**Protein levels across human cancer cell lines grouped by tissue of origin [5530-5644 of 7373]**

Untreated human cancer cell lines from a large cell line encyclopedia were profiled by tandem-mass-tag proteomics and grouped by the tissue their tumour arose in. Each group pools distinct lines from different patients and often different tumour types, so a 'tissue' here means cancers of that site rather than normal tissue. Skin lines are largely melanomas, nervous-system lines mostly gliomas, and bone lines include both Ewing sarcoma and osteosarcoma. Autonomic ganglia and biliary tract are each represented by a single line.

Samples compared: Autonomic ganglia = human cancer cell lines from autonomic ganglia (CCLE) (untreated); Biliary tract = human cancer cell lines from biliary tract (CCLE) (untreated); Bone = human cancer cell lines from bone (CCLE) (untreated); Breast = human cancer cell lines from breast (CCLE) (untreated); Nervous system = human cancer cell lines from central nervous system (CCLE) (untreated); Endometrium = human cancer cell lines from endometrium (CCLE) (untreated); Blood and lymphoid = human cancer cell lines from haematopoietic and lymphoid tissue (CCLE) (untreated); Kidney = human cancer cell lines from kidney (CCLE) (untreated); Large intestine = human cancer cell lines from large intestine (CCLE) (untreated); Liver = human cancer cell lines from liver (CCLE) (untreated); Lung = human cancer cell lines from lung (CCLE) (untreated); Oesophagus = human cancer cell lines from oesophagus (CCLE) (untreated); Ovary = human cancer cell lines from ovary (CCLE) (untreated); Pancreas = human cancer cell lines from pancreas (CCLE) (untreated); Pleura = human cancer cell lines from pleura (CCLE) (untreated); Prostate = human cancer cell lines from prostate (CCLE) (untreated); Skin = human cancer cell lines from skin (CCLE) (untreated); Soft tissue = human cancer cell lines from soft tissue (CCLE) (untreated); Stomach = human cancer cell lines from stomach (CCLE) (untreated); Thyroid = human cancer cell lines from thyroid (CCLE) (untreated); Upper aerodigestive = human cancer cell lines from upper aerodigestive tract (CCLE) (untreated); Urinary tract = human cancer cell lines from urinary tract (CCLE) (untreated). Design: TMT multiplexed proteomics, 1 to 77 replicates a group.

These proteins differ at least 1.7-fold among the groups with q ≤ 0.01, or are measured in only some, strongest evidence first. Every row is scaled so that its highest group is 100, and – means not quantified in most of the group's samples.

Gene name	Protein id	Protein name	Autonomic ganglia	Biliary tract	Bone	Breast	Nervous system	Endometrium	Blood and lymphoid	Kidney	Large intestine	Liver	Lung	Oesophagus	Ovary	Pancreas	Pleura	Prostate	Skin	Soft tissue	Stomach	Thyroid	Upper aerodigestive	Urinary tract
KDELR1	P24390	ER lumen protein-retaining receptor 1	55	100	52	76	77	70	34	87	63	75	61	49	67	69	60	54	70	46	66	96	63	64
SYBU	Q9NX95	Syntabulin	–	–	100	46	26	47	36	–	66	–	45	66	44	38	27	41	–	45	49	35	72	35
ZNF552	Q9H707	Zinc finger protein 552	45	56	62	–	–	60	98	–	85	–	67	–	–	40	36	100	–	51	–	35	–	56
PTPN11	Q06124	Tyrosine-protein phosphatase non-receptor type 11	90	56	69	67	54	66	82	66	68	66	66	47	59	56	100	77	75	53	68	69	48	53
TTI2	Q6NXR4	TELO2-interacting protein 2	62	49	63	70	70	52	87	66	66	61	68	64	60	64	75	51	76	76	65	100	55	60
RPS15A	P62244	Small ribosomal subunit protein uS8	63	59	52	63	72	48	65	76	70	65	62	59	59	62	99	53	68	75	69	100	67	52
ZNF768	Q9H5H4	Zinc finger protein 768	100	86	38	55	37	53	68	47	60	52	48	62	53	45	33	49	55	56	57	73	55	51
MASTL	Q96GX5	Serine/threonine-protein kinase greatwall	100	60	67	71	46	75	95	71	61	77	66	62	85	68	27	59	64	47	60	56	54	79
ANKRD10	Q9NXR5	Ankyrin repeat domain-containing protein 10	43	49	64	54	45	54	100	42	81	57	57	44	50	62	57	51	60	57	66	27	52	64
SURF1	Q15526	Surfeit locus protein 1	90	60	50	70	72	59	43	62	64	83	77	60	54	100	49	87	58	63	60	71	76	76
TBC1D23	Q9NUY8	TBC1 domain family member 23	42	90	44	60	82	44	50	82	61	48	60	54	56	56	86	50	62	53	49	100	52	50
RNF25	Q96BH1	E3 ubiquitin-protein ligase RNF25	98	41	80	62	56	65	100	63	70	55	68	51	58	59	65	46	80	84	54	71	46	76
ANXA13	P27216	Annexin A13	–	–	34	27	38	34	29	–	98	100	–	–	–	51	32	39	–	–	43	36	–	31
MPLKIP	Q8TAP9	M-phase-specific PLK1-interacting protein	56	–	65	73	45	93	95	52	75	67	72	69	69	76	30	100	60	52	73	78	69	64
AHDC1	Q5TGY3	Transcription factor Gibbin	99	40	95	63	48	63	53	65	42	52	50	64	55	51	36	48	47	100	37	50	82	65
RPUSD2	Q8IZ73	Pseudouridylate synthase RPUSD2	96	53	70	61	53	73	100	65	75	63	72	78	71	65	58	68	64	80	73	72	73	62
DERL1	Q9BUN8	Derlin-1	79	71	68	78	71	54	53	70	54	68	62	64	71	67	80	51	60	49	68	86	100	72
MTHFSD	Q2M296	Methenyltetrahydrofolate synthase domain-containing protein	62	54	73	95	74	65	100	87	83	72	82	66	59	84	64	67	73	63	71	76	80	79
PSMD10	O75832	26S proteasome non-ATPase regulatory subunit 10	70	42	48	76	65	62	99	72	63	53	63	55	55	48	72	100	64	56	58	69	44	52
AUH	Q13825	Methylglutaconyl-CoA hydratase, mitochondrial	77	64	78	65	41	79	46	59	100	87	69	69	63	71	54	79	41	56	76	70	58	55
HERPUD2	Q9BSE4	Homocysteine-responsive endoplasmic reticulum-resident ubiquitin-like domain member 2 protein	–	81	52	43	57	30	38	37	37	40	47	69	45	48	–	45	42	39	46	28	100	51
MEX3B	Q6ZN04	RNA-binding protein MEX3B	–	37	92	–	68	43	77	–	–	–	–	–	–	–	78	–	–	100	–	29	–	–
CENPK	Q9BS16	Centromere protein K	41	48	100	47	55	65	45	49	45	50	57	69	54	57	34	47	48	55	52	39	52	55
CREG1	O75629	Protein CREG1	51	55	59	65	54	67	93	58	65	100	56	74	59	50	27	73	54	72	64	33	82	72
RPAP2	Q8IXW5	Putative RNA polymerase II subunit B1 CTD phosphatase RPAP2	–	–	66	74	62	69	100	72	75	62	62	60	52	55	79	81	67	66	67	59	59	56
ANXA9	O76027	Annexin A9	71	73	38	94	46	44	38	–	91	64	45	98	59	93	–	73	47	49	100	80	95	66
TCTN3	Q6NUS6	Tectonic-3	70	84	70	68	71	100	48	76	58	76	66	62	75	73	82	71	67	99	70	38	68	77
PSMC6	P62333	26S proteasome regulatory subunit 10B	93	54	92	74	74	80	100	67	74	75	82	81	78	76	78	84	74	81	73	76	80	73
C4orf33	Q8N1A6	UPF0462 protein C4orf33	–	–	–	42	–	–	–	–	100	–	–	–	–	–	–	43	–	35	47	21	–	–
THOC7	Q6I9Y2	THO complex subunit 7	96	65	94	58	54	94	68	48	59	72	78	94	72	67	63	100	55	71	59	52	85	81
CETN3	E5RJF8	Centrin-3	75	50	82	61	55	81	100	63	66	54	70	87	58	74	45	75	66	63	62	39	63	91
MIER1	Q8N108	Mesoderm induction early response protein 1	50	73	73	62	67	100	66	70	62	68	64	79	73	68	88	67	53	62	71	62	73	91
ZMYND11	Q15326	Zinc finger MYND domain-containing protein 11	54	69	62	64	55	67	45	57	54	54	54	60	65	60	43	42	48	56	62	100	61	73
TIAL1	Q01085	Nucleolysin TIAR	83	59	98	72	65	84	97	66	73	81	76	100	79	77	54	73	67	84	71	52	78	89
TEPSIN	Q96N21	AP-4 complex accessory subunit Tepsin	68	–	76	57	59	50	88	57	67	76	60	47	44	54	76	38	67	54	43	100	54	56
TMEM147	Q9BVK8	BOS complex subunit TMEM147	66	88	81	70	95	70	44	77	68	83	73	66	79	71	94	70	81	86	78	100	81	77
IL27RA	Q6UWB1	Interleukin-27 receptor subunit alpha	–	–	54	–	23	100	42	32	–	–	–	51	–	29	38	–	–	54	–	33	–	–
PEX16	Q9Y5Y5	Peroxisomal membrane protein PEX16	50	100	41	49	58	37	38	52	50	56	52	53	48	61	73	35	49	45	53	65	75	46
TIMM9	Q9Y5J7	Mitochondrial import inner membrane translocase subunit Tim9	86	76	100	68	53	72	76	41	55	74	79	86	77	72	53	99	65	60	68	59	84	64
ESRRA	P11474	Steroid hormone receptor ERR1	39	48	29	42	46	46	42	45	52	44	46	65	47	65	47	42	47	41	58	–	100	68
HMGXB4	Q9UGU5	HMG domain-containing protein 4	66	–	100	50	43	61	58	43	48	57	51	52	50	55	37	55	49	69	44	26	74	60
MRPL12	P52815	Large ribosomal subunit protein bL12m	100	54	72	42	35	46	60	32	47	53	52	50	56	47	30	75	44	35	32	23	63	46
CYFIP2	Q96F07	Cytoplasmic FMR1-interacting protein 2	37	86	50	85	75	66	89	100	80	65	71	63	91	70	95	51	74	71	83	96	86	67
ZNF638	Q14966	Zinc finger protein 638	79	100	84	57	57	66	55	42	56	66	62	77	69	60	66	62	52	63	53	46	67	66
COQ5	Q5HYK3	2-methoxy-6-polyprenyl-1,4-benzoquinol methylase, mitochondrial	53	49	100	62	38	80	45	48	77	64	60	63	56	66	52	75	52	56	57	34	54	45
NUMB	P49757	Protein numb homolog	80	85	62	76	55	82	53	62	65	70	67	94	82	100	72	95	52	56	67	58	83	71
TEX264	Q9Y6I9	Testis-expressed protein 264	36	54	52	68	95	66	59	62	66	61	69	61	61	66	66	100	80	69	63	73	55	68
MCEE	Q96PE7	Methylmalonyl-CoA epimerase, mitochondrial	72	67	69	58	69	65	100	59	77	70	71	48	61	66	38	74	58	51	66	69	50	40
PRR15L	Q9BU68	Proline-rich protein 15-like protein	21	–	–	–	–	–	–	–	–	–	–	100	–	–	–	–	–	–	–	–	–	–
VPS33A	Q96AX1	Vacuolar protein sorting-associated protein 33A	52	62	46	61	82	52	59	73	62	59	58	49	58	53	83	56	71	67	58	100	50	58
LUC7L	Q9NQ29	Putative RNA-binding protein Luc7-like 1	97	84	100	43	41	90	61	43	47	61	56	64	63	51	45	63	46	72	48	67	46	52
CMTM3	Q96MX0	CKLF-like MARVEL transmembrane domain-containing protein 3	–	–	33	–	45	33	–	34	–	29	–	–	35	–	100	–	35	41	–	–	–	–
RSBN1L	Q6PCB5	Lysine-specific demethylase RSBN1L	63	66	100	65	55	87	75	57	58	59	67	93	58	62	42	72	56	68	64	43	68	70
CCDC134	Q9H6E4	Coiled-coil domain-containing protein 134	50	48	75	47	55	84	42	61	41	66	52	46	53	52	35	51	61	100	50	55	59	62
ACOT13	Q9NPJ3	Acyl-coenzyme A thioesterase 13	98	100	71	69	77	85	69	54	57	79	90	68	79	69	33	90	57	75	54	45	58	58
ANXA7	P20073	Annexin A7	53	60	42	68	52	50	65	81	54	57	58	48	52	55	80	100	47	56	58	47	54	58
PAQR7	Q86WK9	Membrane progestin receptor alpha	–	–	–	36	–	–	–	–	–	–	–	53	–	–	–	–	34	68	29	–	100	–
OS9	Q13438	Protein OS-9	65	44	100	77	59	60	67	43	54	66	59	81	49	73	39	76	52	47	56	45	97	69
PPIL4	Q8WUA2	Peptidyl-prolyl cis-trans isomerase-like 4	47	62	100	69	81	100	97	60	87	85	80	95	70	79	50	98	80	72	82	61	78	83
SPON2	Q9BUD6	Spondin-2	–	–	–	–	–	–	–	–	–	–	–	–	–	–	32	–	–	–	–	100	–	–
SCAP	Q12770	Sterol regulatory element-binding protein cleavage-activating protein	56	–	71	80	100	74	51	46	61	81	72	73	81	76	69	79	71	95	70	83	61	76
SRSF4	Q08170	Serine/arginine-rich splicing factor 4	90	53	90	73	56	90	100	56	75	71	76	81	69	71	55	81	73	68	65	52	90	76
LSM8	O95777	U6 snRNA-associated Sm-like protein LSm8	85	75	100	72	65	92	98	71	82	76	82	87	79	89	72	90	67	61	78	41	83	88
DYNC1LI1	Q9Y6G9	Cytoplasmic dynein 1 light intermediate chain 1	45	64	100	90	86	78	99	65	66	77	71	63	83	64	94	59	91	74	68	99	52	68
TRAPPC11	Q7Z392	Trafficking protein particle complex subunit 11	38	67	52	76	70	49	86	76	62	58	70	57	64	67	64	56	72	61	70	100	58	64
MINDY3	Q9H8M7	Ubiquitin carboxyl-terminal hydrolase MINDY-3	–	–	67	59	59	64	48	82	62	36	59	44	63	49	64	100	87	50	56	68	37	52
FAM174A	Q8TBP5	Membrane protein FAM174A	–	–	30	–	63	44	32	–	39	–	65	41	56	57	42	100	–	27	53	43	76	42
PCM1	Q15154	Pericentriolar material 1 protein	61	58	92	69	73	74	97	56	67	75	72	83	77	65	46	74	75	100	69	51	45	76
FN3KRP	Q9HA64	Ketosamine-3-kinase	82	47	72	79	70	68	95	91	81	68	64	48	56	55	89	69	73	68	66	100	44	57
NSRP1	Q9H0G5	Nuclear speckle splicing regulatory protein 1	41	36	63	51	51	65	72	43	65	48	60	80	52	58	45	100	57	47	58	35	60	58
RNF31	Q96EP0	E3 ubiquitin-protein ligase RNF31	100	64	84	75	60	56	97	59	77	68	67	66	62	65	88	58	80	74	84	96	66	85
CPSF7	Q8N684	Cleavage and polyadenylation specificity factor subunit 7	89	66	96	74	67	96	84	56	74	82	77	100	87	71	46	78	62	90	63	55	93	90
PPP3CB	P16298	Serine/threonine-protein phosphatase 2B catalytic subunit beta isoform	68	46	69	72	56	51	88	67	60	60	66	61	57	64	94	97	58	71	68	100	79	59
DNTTIP1	Q9H147	Deoxynucleotidyltransferase terminal-interacting protein 1	64	48	68	62	45	53	60	48	44	52	58	76	56	73	45	62	52	55	53	60	100	70
BTBD2	Q9BX70	BTB/POZ domain-containing protein 2	–	71	44	57	74	70	38	67	45	48	51	50	49	53	100	70	52	62	43	74	53	56
AGA	P20933	N(4)-(beta-N-acetylglucosaminyl)-L-asparaginase	42	100	95	56	71	41	48	44	31	46	49	53	38	45	40	58	63	34	44	32	49	54
FAM136A	Q96C01	Protein FAM136A	32	65	66	53	63	100	77	42	83	79	76	72	76	53	52	93	52	60	61	36	33	48
KCTD13	Q8WZ19	BTB/POZ domain-containing adapter for CUL3-mediated RhoA degradation protein 1	70	–	74	79	92	95	49	86	65	64	72	80	91	65	74	70	67	71	64	100	61	74
RPL34	P49207	Large ribosomal subunit protein eL34	32	51	46	67	73	47	62	91	65	60	65	58	64	69	87	58	77	76	80	100	72	62
ATF3	P18847	Cyclic AMP-dependent transcription factor ATF-3	–	47	64	61	28	67	59	24	46	–	44	88	52	53	35	46	–	56	88	–	100	51
STXBP3	O00186	Syntaxin-binding protein 3	48	80	46	65	78	58	40	76	66	57	61	56	83	76	66	58	52	65	71	100	77	61
SNX29	Q8TEQ0	Sorting nexin-29	–	–	46	55	51	50	62	65	40	37	52	42	54	43	100	50	53	48	42	43	43	57
SLFN11	Q7Z7L1	Schlafen family member 11	24	35	99	35	84	25	41	92	25	36	55	25	34	58	100	37	46	27	55	89	95	34
SF3B4	Q15427	Splicing factor 3B subunit 4	64	54	100	52	49	70	95	46	59	67	64	82	69	62	39	68	55	57	52	38	64	62
FTSJ1	Q9UET6	tRNA (cytidine(32)/guanosine(34)-2'-O)-methyltransferase	65	48	87	63	68	61	94	76	67	66	61	61	68	56	77	48	65	70	75	100	46	65
ANLN	Q9NQW6	Anillin	63	49	60	60	100	59	30	54	47	54	52	71	49	56	28	44	46	47	57	46	56	61
FTH1	P02794	Ferritin heavy chain	64	58	54	53	66	59	36	71	50	44	43	50	66	57	100	43	62	47	66	31	67	57
TRAF2	Q12933	TNF receptor-associated factor 2	62	45	67	80	52	53	79	100	64	69	64	61	53	65	90	48	60	60	73	95	61	80
PTPMT1	Q8WUK0	Phosphatidylglycerophosphatase and protein-tyrosine phosphatase 1	100	34	39	63	53	54	46	47	64	61	56	67	62	86	78	56	44	50	62	49	65	64
MANEA	Q5SRI9	Glycoprotein endo-alpha-1,2-mannosidase	–	–	100	40	–	46	–	71	47	57	66	51	49	56	–	74	39	58	49	30	54	65
SLC30A5	Q8TAD4	Proton-coupled zinc antiporter SLC30A5	61	–	67	74	93	58	51	91	72	74	79	53	61	89	58	64	74	72	70	100	76	70
TRIP10	Q15642	Cdc42-interacting protein 4	62	73	47	53	51	52	38	99	55	61	53	43	57	70	98	30	42	46	57	100	49	56
AKTIP	Q9H8T0	AKT-interacting protein	–	–	48	87	–	–	–	90	100	–	69	73	–	–	84	49	–	50	–	–	–	–
PDCD10	Q9BUL8	Programmed cell death protein 10	92	81	64	82	65	54	87	88	100	70	66	68	82	74	98	57	77	57	79	87	72	61
MVD	P53602	Diphosphomevalonate decarboxylase	56	54	65	88	51	60	100	82	76	69	70	59	61	66	83	46	56	54	63	65	47	56
Q6ZSR9	Q6ZSR9	Uncharacterized protein FLJ45252	100	45	65	55	63	36	55	82	38	45	46	47	36	51	78	54	59	60	48	56	35	59
HDHD5	Q9BXW7	Haloacid dehalogenase-like hydrolase domain-containing 5	88	89	100	66	51	98	63	45	89	82	78	82	66	75	90	94	78	98	82	54	85	66
ELAVL1	Q15717	ELAV-like protein 1	100	79	96	69	65	100	80	57	65	74	78	76	71	64	52	82	63	83	66	61	69	79
COA6	Q5JTJ3	Cytochrome c oxidase assembly factor 6 homolog	42	100	79	54	37	58	81	32	51	76	58	65	50	45	43	96	71	39	57	33	42	49
MSRA	Q9UJ68	Mitochondrial peptide methionine sulfoxide reductase	55	40	68	55	74	59	100	53	64	37	69	48	53	65	57	48	84	81	57	59	48	73
ESYT2	A0FGR8	Extended synaptotagmin-2	40	79	35	79	94	60	49	95	86	60	81	74	86	87	62	89	80	48	100	96	92	67
BET1L	Q9NYM9	BET1-like protein	–	43	75	54	70	72	46	72	68	89	68	71	65	76	76	79	66	96	81	76	100	57
TPRKB	Q9Y3C4	EKC/KEOPS complex subunit TPRKB	44	80	66	68	50	50	90	47	63	60	66	52	64	58	72	58	63	66	64	100	40	64
FASTKD1	Q53R41	FAST kinase domain-containing protein 1, mitochondrial	38	100	69	62	71	67	72	58	97	81	84	79	89	71	52	60	90	69	83	70	74	60
KIF23	Q02241	Kinesin-like protein KIF23	61	43	74	65	86	75	49	51	63	53	63	95	65	66	47	45	55	70	64	60	100	90
PDIA6	Q15084	Protein disulfide-isomerase A6	78	68	100	57	77	100	47	63	58	75	74	76	68	77	82	89	72	83	69	52	75	74
CTH	P32929	Cystathionine gamma-lyase	41	40	83	37	45	54	75	51	74	69	60	36	46	41	44	66	60	32	100	41	25	55
DUSP12	Q9UNI6	Dual specificity protein phosphatase 12	86	57	55	65	48	67	100	82	75	68	64	62	59	57	67	65	79	64	71	54	46	83
PDE4DIP	Q5VU43	Myomegalin	34	47	68	60	75	40	41	51	51	50	55	51	44	48	100	56	52	43	58	68	42	57
GPRIN3	Q6ZVF9	G protein-regulated inducer of neurite outgrowth 3	–	68	45	–	–	55	–	100	–	–	83	–	–	–	60	–	70	30	–	–	39	–
NOMO2	Q5JPE7	BOS complex subunit NOMO2	73	79	100	72	87	75	51	66	65	74	77	85	70	75	69	85	74	79	65	80	84	78
NACC2	Q96BF6	Nucleus accumbens-associated protein 2	42	78	64	65	84	74	36	73	68	65	61	58	76	72	100	92	69	66	62	81	63	68
SLC5A3	P53794	Sodium/myo-inositol cotransporter	36	79	47	50	94	56	43	69	51	58	60	60	64	100	44	51	69	73	58	75	79	76
SATB1	Q01826	DNA-binding protein SATB1	75	74	76	49	63	57	100	67	89	64	89	57	55	88	68	40	87	64	62	49	60	79
GSK3B	P49841	Glycogen synthase kinase-3 beta	77	52	36	57	61	37	48	51	54	43	44	37	50	45	71	52	60	50	57	100	51	47